Title: Phosphosite levels in mouse NIH3T3 fibroblasts with UHMK1 overexpression, a K54R mutant, or UHMK1 knockdown

UHMK1 is the only kinase that carries a U2AF homology motif, a protein-interaction domain common among splicing factors, and through it binds the 3′ splice-site factors SF1 and SF3B1. Mouse NIH3T3 fibroblasts were engineered to overexpress wild-type UHMK1, a K54R mutant in which the ATP-binding lysine is replaced and kinase activity is expected to be lost, or an empty vector control (MIY). Separate cells had UHMK1 depleted by shRNA, compared with a scrambled shRNA control. Phosphopeptides were enriched by Fe-IMAC from whole-cell digests and quantified with isobaric TMT labels.

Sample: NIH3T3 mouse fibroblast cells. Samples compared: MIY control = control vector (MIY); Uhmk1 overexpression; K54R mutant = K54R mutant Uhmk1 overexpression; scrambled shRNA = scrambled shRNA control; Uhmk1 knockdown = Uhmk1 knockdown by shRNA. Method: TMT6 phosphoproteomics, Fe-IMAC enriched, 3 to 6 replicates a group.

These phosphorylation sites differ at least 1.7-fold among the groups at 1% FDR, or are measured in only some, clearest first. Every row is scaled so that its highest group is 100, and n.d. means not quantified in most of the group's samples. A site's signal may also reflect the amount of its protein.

gene	site	accession	MIY control	Uhmk1 overexpression	K54R mutant	scrambled shRNA	Uhmk1 knockdown
Stxbp4	S396	Q9WV89	37	100	89	94	23
Sugp1	S409	Q8CH02	23	100	19	19	17
Gm7995	S80	K7N665	33	100	84	77	20
Mphosph10	S346	Q810V0	29	100	36	35	28
Zfml	S128	A0A0N4SV80	43	100	37	40	36
Hnrnpm	S700	Q9D0E1	34	100	25	24	26
Lmna	S404	P48678	23	100	69	30	44
Bop1	S84	P97452	14	59	77	100	90
Snrnp200	S225	Q6P4T2	21	66	83	100	87
Ccnl1	S451	Q52KE7	55	63	31	100	80
Irf2bpl	S638	Q8K3X4	97	50	92	90	100
Iqgap1	S2	Q9JKF1	100	47	34	38	25
Bmp2k	T981	Q91Z96	52	98	51	100	90
Dlgap5	S444	Q8K4R9	83	100	78	55	47
Map3k3	S250	Q61084	100	97	85	49	95
Ythdf2	S39	Q91YT7	38	100	39	36	36
Cavin1	S21	O54724	32	35	53	100	60
Bmp2k	T983	Q91Z96	61	96	56	100	87
Ubl7	S230	Q91W67	39	100	62	55	73
Rasa3	S833	Q60790	40	100	59	48	70
Tbcd	S10	Q8BYA0	100	46	43	42	47
Vcl	S290	Q64727	46	67	70	100	76
Zswim8	S1158	Q3UHH1	48	100	81	73	69
Bag3	S281	Q9JLV1	100	82	67	51	68
Bms1	S573	Q6PGF5	61	54	73	100	83
Ndrg1	T346	Q62433	52	100	77	60	75
Rer1	S95	Q9CQU3	52	81	90	100	91
Znf592	S1202	Q8BHZ4	56	61	80	100	80
Srpk1	S51	O70551	56	100	97	85	95
Plec	S4389	Q9QXS1	97	100	87	57	72

Several sites on RNA-processing proteins peak only in cells overexpressing wild-type UHMK1 and stay near control levels with the K54R mutant, among them SUGP1 S409, HNRNPM S700, YTHDF2 S39 and MPP10 S346, which fits a kinase-dependent role in splicing and RNA metabolism. The overexpression and knockdown arms each have their own control, so each is best compared with its matching control and not across arms. Phosphosite levels were not corrected for changes in total protein abundance.